Title: Phosphorylation sites in IGF1-stimulated human HEK293 cells pretreated with an Akt or a pan-SGK inhibitor

Serum-starved human HEK293 cells were pretreated for 1 h with vehicle (DMSO), the allosteric Akt inhibitor MK2206 or the pan-SGK inhibitor 14H, then stimulated with IGF1 for 15 min, and phosphopeptides were enriched on TiO2 beads. Akt and the SGK kinases are related AGC kinases downstream of PI3K that both phosphorylate serine or threonine in RxRxxS/T motifs. SGK3 differs from Akt in carrying a PX domain that binds PtdIns(3)P, which targets it to endosomes. Comparing the two inhibitors separates sites that depend mainly on SGK from those that depend mainly on Akt.

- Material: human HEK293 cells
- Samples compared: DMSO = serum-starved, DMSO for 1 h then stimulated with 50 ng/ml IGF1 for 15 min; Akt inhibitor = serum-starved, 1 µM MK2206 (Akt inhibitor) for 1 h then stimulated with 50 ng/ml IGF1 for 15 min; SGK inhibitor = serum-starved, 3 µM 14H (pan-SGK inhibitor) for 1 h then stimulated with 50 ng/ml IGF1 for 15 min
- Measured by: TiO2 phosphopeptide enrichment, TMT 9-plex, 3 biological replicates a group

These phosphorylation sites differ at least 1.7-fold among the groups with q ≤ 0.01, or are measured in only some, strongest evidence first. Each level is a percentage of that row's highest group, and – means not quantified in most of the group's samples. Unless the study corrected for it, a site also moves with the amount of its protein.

CCDC88A S1713 [Q3V6T2]: DMSO = 98, Akt inhibitor = 11, SGK inhibitor = 100; STX7 S126 [O15400]: DMSO = 100, Akt inhibitor = 88, SGK inhibitor = 13; STX12 S139 [Q86Y82]: DMSO = 100, Akt inhibitor = 76, SGK inhibitor = 15; TBC1D5 S44 [Q92609]: DMSO = 81, Akt inhibitor = 100, SGK inhibitor = 16; STX12 S142 [Q86Y82]: DMSO = 100, Akt inhibitor = 80, SGK inhibitor = 21; RAB11FIP1 S529 [Q6WKZ4]: DMSO = 84, Akt inhibitor = 100, SGK inhibitor = 20; STX7 S129 [O15400]: DMSO = 100, Akt inhibitor = 87, SGK inhibitor = 21; CAST S366 [P20810]: DMSO = 91, Akt inhibitor = 100, SGK inhibitor = 22; CCDC88A S1715 [Q3V6T2]: DMSO = 98, Akt inhibitor = 15, SGK inhibitor = 100; CCDC88A S1718 [Q3V6T2]: DMSO = 90, Akt inhibitor = 21, SGK inhibitor = 100.
STX7 S131 [O15400]: DMSO = 100, Akt inhibitor = 85, SGK inhibitor = 21; RASAL2 S758 [Q9UJF2]: DMSO = 100, Akt inhibitor = 99, SGK inhibitor = 19; POLR2M S50 [Q6EEV4-2]: DMSO = 72, Akt inhibitor = 100, SGK inhibitor = 21; NCAM1 S784 [P13591]: DMSO = 28, Akt inhibitor = 29, SGK inhibitor = 100; FARP2 S439 [O94887]: DMSO = 100, Akt inhibitor = 97, SGK inhibitor = 29; EML4 S200 and/or T201 [Q9HC35]: DMSO = 100, Akt inhibitor = 93, SGK inhibitor = 28; ARAF T253 [P10398]: DMSO = 100, Akt inhibitor = 99, SGK inhibitor = 35; HNRNPM S452 [P52272]: DMSO = 94, Akt inhibitor = 100, SGK inhibitor = 28; ITSN1 S315 [Q15811]: DMSO = 90, Akt inhibitor = 100, SGK inhibitor = 34; TBC1D5 S730 [Q92609]: DMSO = 97, Akt inhibitor = 100, SGK inhibitor = 35.
SH3PXD2A S1019 [Q5TCZ1]: DMSO = 65, Akt inhibitor = 30, SGK inhibitor = 100; RAB11FIP5 S188 [Q9BXF6]: DMSO = 94, Akt inhibitor = 100, SGK inhibitor = 31; SKP2 S72 [Q13309]: DMSO = 97, Akt inhibitor = 36, SGK inhibitor = 100; ARFGEF1 S1079 [Q9Y6D6]: DMSO = 74, Akt inhibitor = 100, SGK inhibitor = 30; FARP2 S428 [O94887]: DMSO = 37, Akt inhibitor = 43, SGK inhibitor = 100; SH3PXD2A S1016 [Q5TCZ1]: DMSO = 66, Akt inhibitor = 31, SGK inhibitor = 100; MAPKBP1 S18 and/or S20 [O60336]: DMSO = 100, Akt inhibitor = 83, SGK inhibitor = 36; BAIAP2L1 S261 [Q9UHR4]: DMSO = 100, Akt inhibitor = 86, SGK inhibitor = 30; ARHGEF17 S914 [Q96PE2]: DMSO = 100, Akt inhibitor = 94, SGK inhibitor = 28; MPZL1 S221 [O95297]: DMSO = 28, Akt inhibitor = 39, SGK inhibitor = 100.
TASOR S344 [Q9UK61]: DMSO = 54, Akt inhibitor = 23, SGK inhibitor = 100; CDKL5 Y171 [O76039]: DMSO = 100, Akt inhibitor = 91, SGK inhibitor = 34; BAIAP2L1 T257 [Q9UHR4]: DMSO = 100, Akt inhibitor = 86, SGK inhibitor = 32; BAIAP2L1 S255 [Q9UHR4]: DMSO = 100, Akt inhibitor = 82, SGK inhibitor = 27; TRAPPC12 S182 [Q8WVT3]: DMSO = 36, Akt inhibitor = 46, SGK inhibitor = 100; ADAM9 T761 [Q13443]: DMSO = 98, Akt inhibitor = 100, SGK inhibitor = 40; FKBP15 S348 [Q5T1M5]: DMSO = 84, Akt inhibitor = 100, SGK inhibitor = 39; ARFGEF2 S277 [Q9Y6D5]: DMSO = 95, Akt inhibitor = 100, SGK inhibitor = 41; TAOK1 S421 [Q7L7X3]: DMSO = 85, Akt inhibitor = 100, SGK inhibitor = 31; ARAF S257 [P10398]: DMSO = 92, Akt inhibitor = 100, SGK inhibitor = 37.
MARK2 S456 [Q7KZI7]: DMSO = 90, Akt inhibitor = 100, SGK inhibitor = 36; FSD1 T322 and/or S324 [Q9BTV5]: DMSO = 100, Akt inhibitor = 75, SGK inhibitor = 38; PKP2 S102 [Q99959]: DMSO = 90, Akt inhibitor = 100, SGK inhibitor = 44; TBC1D4 S566 [O60343]: DMSO = 100, Akt inhibitor = 31, SGK inhibitor = 95; AKT3 S474 [Q9Y243]: DMSO = 100, Akt inhibitor = 38, SGK inhibitor = 84; ADAM9 S758 [Q13443]: DMSO = 100, Akt inhibitor = 99, SGK inhibitor = 44; CDK16 S95 [Q00536]: DMSO = 100, Akt inhibitor = 89, SGK inhibitor = 42; CHEK2 S260 [O96017]: DMSO = 89, Akt inhibitor = 100, SGK inhibitor = 43; AMOTL1 S906 [Q8IY63]: DMSO = 100, Akt inhibitor = 60, SGK inhibitor = 34; ROBO1 S1055 [Q9Y6N7]: DMSO = 100, Akt inhibitor = 98, SGK inhibitor = 40.
LIMK1 S310 [P53667]: DMSO = 100, Akt inhibitor = 82, SGK inhibitor = 42; NDRG1 S326 [Q92597]: DMSO = 100, Akt inhibitor = 58, SGK inhibitor = 30; DOCK7 S432 [Q96N67]: DMSO = 67, Akt inhibitor = 36, SGK inhibitor = 100; ARHGAP21 S616 [Q5T5U3]: DMSO = 100, Akt inhibitor = 100, SGK inhibitor = 46; TBC1D4 S570 [O60343]: DMSO = 97, Akt inhibitor = 32, SGK inhibitor = 100; BMP2K S1111 [Q9NSY1]: DMSO = 100, Akt inhibitor = 87, SGK inhibitor = 41; CDK16 S480 [Q00536]: DMSO = 100, Akt inhibitor = 92, SGK inhibitor = 45; STIM1 S575 [Q13586]: DMSO = 100, Akt inhibitor = 81, SGK inhibitor = 43; AFDN S1799 [P55196]: DMSO = 95, Akt inhibitor = 37, SGK inhibitor = 100; CHERP S904 [Q8IWX8]: DMSO = 91, Akt inhibitor = 40, SGK inhibitor = 100.
FOXO3 S311 [O43524]: DMSO = 100, Akt inhibitor = 45, SGK inhibitor = 99; ABL2 S620 [P42684]: DMSO = 96, Akt inhibitor = 100, SGK inhibitor = 40; SENP2 S335 [Q9HC62]: DMSO = 94, Akt inhibitor = 45, SGK inhibitor = 100; COBLL1 T254 [Q53SF7]: DMSO = 100, Akt inhibitor = 86, SGK inhibitor = 44; COBLL1 T260 [Q53SF7]: DMSO = 100, Akt inhibitor = 88, SGK inhibitor = 46; AFDN S1238 [P55196]: DMSO = 36, Akt inhibitor = 55, SGK inhibitor = 100; CEP170 S466 [Q5SW79]: DMSO = 99, Akt inhibitor = 36, SGK inhibitor = 100; PALM T145 [O75781]: DMSO = 100, Akt inhibitor = 83, SGK inhibitor = 47; USP31 S1206 [Q70CQ4]: DMSO = 100, Akt inhibitor = 81, SGK inhibitor = 41; TBC1D5 S544 [Q92609]: DMSO = 39, Akt inhibitor = 41, SGK inhibitor = 100.
SLC6A15 S683 [Q9H2J7]: DMSO = 92, Akt inhibitor = 100, SGK inhibitor = 39; PHLDB1 S489 [Q86UU1]: DMSO = 94, Akt inhibitor = 100, SGK inhibitor = 31; AKT3 S476 [Q9Y243]: DMSO = 100, Akt inhibitor = 45, SGK inhibitor = 87; SOWAHC S213 [Q53LP3]: DMSO = 98, Akt inhibitor = 100, SGK inhibitor = 43; PALM T141 [O75781]: DMSO = 100, Akt inhibitor = 84, SGK inhibitor = 48; EIF4EBP1 S65 [Q13541]: DMSO = 78, Akt inhibitor = 43, SGK inhibitor = 100; ARHGEF11 T672 [O15085]: DMSO = 100, Akt inhibitor = 95, SGK inhibitor = 49; EPB41L1 S541 and/or S544 [Q9H4G0]: DMSO = 100, Akt inhibitor = 84, SGK inhibitor = 46; SORBS1 S484 [Q9BX66]: DMSO = 44, Akt inhibitor = 49, SGK inhibitor = 100; STMN1 S46 [P16949]: DMSO = 44, Akt inhibitor = 43, SGK inhibitor = 100.
ERC1 S17 [Q8IUD2]: DMSO = 100, Akt inhibitor = 91, SGK inhibitor = 49; NEDD4L S487 [Q96PU5]: DMSO = 100, Akt inhibitor = 81, SGK inhibitor = 44; KIF21A S1239 [Q7Z4S6]: DMSO = 90, Akt inhibitor = 100, SGK inhibitor = 43; KMT2A S534 [Q03164]: DMSO = 74, Akt inhibitor = 42, SGK inhibitor = 100; ATXN2 S624 [Q99700]: DMSO = 100, Akt inhibitor = 93, SGK inhibitor = 48; SLC6A15 S687 [Q9H2J7]: DMSO = 91, Akt inhibitor = 100, SGK inhibitor = 44; EIF4EBP1 T70 [Q13541]: DMSO = 79, Akt inhibitor = 45, SGK inhibitor = 100; ARAF S259 [P10398]: DMSO = 94, Akt inhibitor = 100, SGK inhibitor = 50; KANSL3 S511 and/or S515 [Q9P2N6]: DMSO = 58, Akt inhibitor = 100, SGK inhibitor = 50; ERC1 S21 [Q8IUD2]: DMSO = 100, Akt inhibitor = 95, SGK inhibitor = 50.
NEDD4L S479 and/or S483 [Q96PU5]: DMSO = 100, Akt inhibitor = 82, SGK inhibitor = 46; EXOC7 S250 [Q9UPT5]: DMSO = 100, Akt inhibitor = 91, SGK inhibitor = 50; ADD3 T653 [Q9UEY8]: DMSO = 34, Akt inhibitor = 41, SGK inhibitor = 100; NEDD4L S475 [Q96PU5]: DMSO = 100, Akt inhibitor = 85, SGK inhibitor = 44; RANBP2 S1955 [P49792]: DMSO = 41, Akt inhibitor = 46, SGK inhibitor = 100; RAB12 S21 [Q6IQ22]: DMSO = 98, Akt inhibitor = 100, SGK inhibitor = 45; NAV1 S763 [Q8NEY1]: DMSO = 85, Akt inhibitor = 100, SGK inhibitor = 40; ZBTB21 S411 [Q9ULJ3]: DMSO = 80, Akt inhibitor = 43, SGK inhibitor = 100; DLC1 S986 [Q96QB1]: DMSO = 95, Akt inhibitor = 48, SGK inhibitor = 100; BMP2K S1114 [Q9NSY1]: DMSO = 100, Akt inhibitor = 87, SGK inhibitor = 45.
ADD3 T654 [Q9UEY8]: DMSO = 36, Akt inhibitor = 42, SGK inhibitor = 100; RANBP3 S126 [Q9H6Z4]: DMSO = 100, Akt inhibitor = 51, SGK inhibitor = 100; PKP3 S183 [Q9Y446]: DMSO = 100, Akt inhibitor = 94, SGK inhibitor = 40; CDK16 S82 [Q00536]: DMSO = 53, Akt inhibitor = 52, SGK inhibitor = 100; ARHGAP21 S612 [Q5T5U3]: DMSO = 100, Akt inhibitor = 97, SGK inhibitor = 51; LIMK1 S298 [P53667]: DMSO = 100, Akt inhibitor = 70, SGK inhibitor = 39; SLC20A1 S335 [Q8WUM9]: DMSO = 88, Akt inhibitor = 43, SGK inhibitor = 100; GAPVD1 S466 [Q14C86]: DMSO = 93, Akt inhibitor = 100, SGK inhibitor = 49; CBARP S304 [Q8N350]: DMSO = 100, Akt inhibitor = 81, SGK inhibitor = 52; TANC1 S67 [Q9C0D5]: DMSO = 100, Akt inhibitor = 96, SGK inhibitor = 43.
MID1 S92 [O15344]: DMSO = 93, Akt inhibitor = 100, SGK inhibitor = 50; PFKFB2 S483 [O60825]: DMSO = 82, Akt inhibitor = 46, SGK inhibitor = 100; MID1 S96 [O15344]: DMSO = 96, Akt inhibitor = 100, SGK inhibitor = 51; AGFG1 S181 [P52594]: DMSO = 99, Akt inhibitor = 100, SGK inhibitor = 42; ARHGEF12 T1293 [Q9NZN5]: DMSO = 100, Akt inhibitor = 53, SGK inhibitor = 90; SOWAHA S251 [Q2M3V2]: DMSO = 100, Akt inhibitor = 84, SGK inhibitor = 49; ARHGEF40 S262 [Q8TER5]: DMSO = 100, Akt inhibitor = 77, SGK inhibitor = 44; KMT2A S532 [Q03164]: DMSO = 88, Akt inhibitor = 52, SGK inhibitor = 100; FOXO3 T296 [O43524]: DMSO = 46, Akt inhibitor = 100, SGK inhibitor = 58; RICTOR T1222 [Q6R327]: DMSO = 88, Akt inhibitor = 100, SGK inhibitor = 55.
ARHGEF25 S486 [Q86VW2]: DMSO = 100, Akt inhibitor = 48, SGK inhibitor = 73; NEDD4L S449 [Q96PU5]: DMSO = 91, Akt inhibitor = 100, SGK inhibitor = 46; FARP2 S435 [O94887]: DMSO = 100, Akt inhibitor = 95, SGK inhibitor = 47; ZNF609 T472 [O15014]: DMSO = 100, Akt inhibitor = 47, SGK inhibitor = 88; VPS50 S585 and/or T588 [Q96JG6]: DMSO = 50, Akt inhibitor = 49, SGK inhibitor = 100; SAV1 S27 [Q9H4B6]: DMSO = 91, Akt inhibitor = 100, SGK inhibitor = 48; HECA S244 and/or S250 [Q9UBI9]: DMSO = 53, Akt inhibitor = 46, SGK inhibitor = 100; BORCS7 S45 [Q96B45]: DMSO = 54, Akt inhibitor = 51, SGK inhibitor = 100; PARD3B S352 [Q8TEW8]: DMSO = 100, Akt inhibitor = 86, SGK inhibitor = 46; AFAP1L1 S104 [Q8TED9]: DMSO = 100, Akt inhibitor = 90, SGK inhibitor = 54.
PACSIN3 S344 [Q9UKS6]: DMSO = 100, Akt inhibitor = 92, SGK inhibitor = 51; EIF4G2 S395 [P78344]: DMSO = 86, Akt inhibitor = 100, SGK inhibitor = 47; ITSN1 S989 [Q15811]: DMSO = 100, Akt inhibitor = 85, SGK inhibitor = 54; MID1 T100 [O15344]: DMSO = 100, Akt inhibitor = 99, SGK inhibitor = 50; ARHGEF11 T668 [O15085]: DMSO = 100, Akt inhibitor = 94, SGK inhibitor = 57; ACLY S455 [P53396]: DMSO = 74, Akt inhibitor = 47, SGK inhibitor = 100; BAIAP2L1 S251 and/or T252 [Q9UHR4]: DMSO = 87, Akt inhibitor = 100, SGK inhibitor = 47; CD276 S525 [Q5ZPR3]: DMSO = 52, Akt inhibitor = 57, SGK inhibitor = 100; UBAP2L S131 [Q14157]: DMSO = 54, Akt inhibitor = 43, SGK inhibitor = 100; ITSN1 S986 [Q15811]: DMSO = 100, Akt inhibitor = 89, SGK inhibitor = 52.
EFCAB7 S200 and/or S206 and/or S212 [A8K855]: DMSO = 100, Akt inhibitor = 75, SGK inhibitor = 49; RALGPS2 S308 [Q86X27]: DMSO = 100, Akt inhibitor = 80, SGK inhibitor = 52; TBC1D5 S43 [Q92609]: DMSO = 92, Akt inhibitor = 100, SGK inhibitor = 50; WDR7 S1154 [Q9Y4E6]: DMSO = 82, Akt inhibitor = 100, SGK inhibitor = 51; ZNF609 S467 [O15014]: DMSO = 97, Akt inhibitor = 55, SGK inhibitor = 100; GLI2 S220 and/or T224 [P10070]: DMSO = 100, Akt inhibitor = 98, SGK inhibitor = 56; NAV1 S760 [Q8NEY1]: DMSO = 86, Akt inhibitor = 100, SGK inhibitor = 50; ZDHHC5 S684 [Q9C0B5]: DMSO = 100, Akt inhibitor = 87, SGK inhibitor = 58; FLNC T2238 [Q14315]: DMSO = 100, Akt inhibitor = 52, SGK inhibitor = 84; AKT1 S475 and/or T479 [P31749]: DMSO = 100, Akt inhibitor = 47, SGK inhibitor = 90.
TRIP12 S997 [Q14669]: DMSO = 92, Akt inhibitor = 100, SGK inhibitor = 53; SLC7A2 S455 [P52569]: DMSO = 100, Akt inhibitor = 91, SGK inhibitor = 52; PPFIA1 S1172 [Q13136]: DMSO = 97, Akt inhibitor = 100, SGK inhibitor = 54; SORBS3 S544 [O60504]: DMSO = 100, Akt inhibitor = 93, SGK inhibitor = 57; ATR S437 [Q13535]: DMSO = 100, Akt inhibitor = 55, SGK inhibitor = 94; CXADR T329 [P78310]: DMSO = 100, Akt inhibitor = 97, SGK inhibitor = 53; ZNF609 S470 [O15014]: DMSO = 100, Akt inhibitor = 51, SGK inhibitor = 88; IRS1 S348 [P35568]: DMSO = 100, Akt inhibitor = 77, SGK inhibitor = 57; TNKS1BP1 S1545 [Q9C0C2]: DMSO = 77, Akt inhibitor = 47, SGK inhibitor = 100; ERC1 S7 [Q8IUD2]: DMSO = 81, Akt inhibitor = 100, SGK inhibitor = 56.
AHNAK S176 [Q09666]: DMSO = 96, Akt inhibitor = 100, SGK inhibitor = 51; GRB10 S104 [Q13322]: DMSO = 97, Akt inhibitor = 100, SGK inhibitor = 51; AHNAK S177 [Q09666]: DMSO = 93, Akt inhibitor = 100, SGK inhibitor = 51; RABGEF1 S124 [Q9UJ41]: DMSO = 98, Akt inhibitor = 100, SGK inhibitor = 52; RPS6KB1 S427 [P23443]: DMSO = 100, Akt inhibitor = 57, SGK inhibitor = 84; PLEC S4384 [Q15149]: DMSO = 100, Akt inhibitor = 65, SGK inhibitor = 58; PLEKHF2 S224 [Q9H8W4]: DMSO = 74, Akt inhibitor = 53, SGK inhibitor = 100; FOXO3 S253 [O43524]: DMSO = 86, Akt inhibitor = 55, SGK inhibitor = 100; BRSK2 S367 [Q8IWQ3]: DMSO = 100, Akt inhibitor = 96, SGK inhibitor = 57; SIPA1 T64 [Q96FS4]: DMSO = 100, Akt inhibitor = 78, SGK inhibitor = 55.
TBC1D5 T45 [Q92609]: DMSO = 89, Akt inhibitor = 100, SGK inhibitor = 55; ITSN1 S978 [Q15811]: DMSO = 61, Akt inhibitor = 55, SGK inhibitor = 100; FOXO1 S298 and/or S303 [Q12778]: DMSO = 60, Akt inhibitor = 100, SGK inhibitor = 54; LARP6 T450 [Q9BRS8]: DMSO = 100, Akt inhibitor = 89, SGK inhibitor = 57; USP6NL S391 [Q92738]: DMSO = 100, Akt inhibitor = 88, SGK inhibitor = 55; CMTM4 S194 [Q8IZR5]: DMSO = 100, Akt inhibitor = 86, SGK inhibitor = 57; S1PR5 S381 [Q9H228]: DMSO = 95, Akt inhibitor = 100, SGK inhibitor = 55; LARP6 S447 [Q9BRS8]: DMSO = 100, Akt inhibitor = 89, SGK inhibitor = 57; TPPP S18 [O94811]: DMSO = 100, Akt inhibitor = 93, SGK inhibitor = 55; UPF3B T169 [Q9BZI7]: DMSO = 100, Akt inhibitor = 92, SGK inhibitor = 54.
AGFG1 T170 [P52594]: DMSO = 100, Akt inhibitor = 90, SGK inhibitor = 56; PRR5 S240 [P85299]: DMSO = 57, Akt inhibitor = 72, SGK inhibitor = 100; IRS2 S518 [Q9Y4H2]: DMSO = 79, Akt inhibitor = 56, SGK inhibitor = 100; PFKFB2 S493 [O60825]: DMSO = 100, Akt inhibitor = 55, SGK inhibitor = 94; PLEKHF2 S226 [Q9H8W4]: DMSO = 68, Akt inhibitor = 56, SGK inhibitor = 100; USP6NL S396 [Q92738]: DMSO = 100, Akt inhibitor = 86, SGK inhibitor = 57; ANAPC1 S563 [Q9H1A4]: DMSO = 57, Akt inhibitor = 59, SGK inhibitor = 100; NDRG2 S344 [Q9UN36]: DMSO = 100, Akt inhibitor = 95, SGK inhibitor = 57; PLXNA2 S1630 [O75051]: DMSO = 80, Akt inhibitor = 100, SGK inhibitor = 56; FLNC S2236 [Q14315]: DMSO = 100, Akt inhibitor = 56, SGK inhibitor = 100.
KIF13B S1644 [Q9NQT8]: DMSO = 96, Akt inhibitor = 100, SGK inhibitor = 57; IWS1 S720 [Q96ST2]: DMSO = 71, Akt inhibitor = 57, SGK inhibitor = 100.

Sites on the endosomal SNAREs syntaxin-7 (S126, with neighbouring S129 and S131) and syntaxin-12 (S139, S142) fall to roughly 13–21% of their highest level with the SGK inhibitor, while the Akt inhibitor reduces them only modestly. Girdin (CCDC88A) S1713 behaves the opposite way, dropping to about 11% with MK2206 and remaining unaffected by 14H. Levels are for phosphopeptides and are not corrected for total protein, and kinase inhibitors can act on off-target kinases.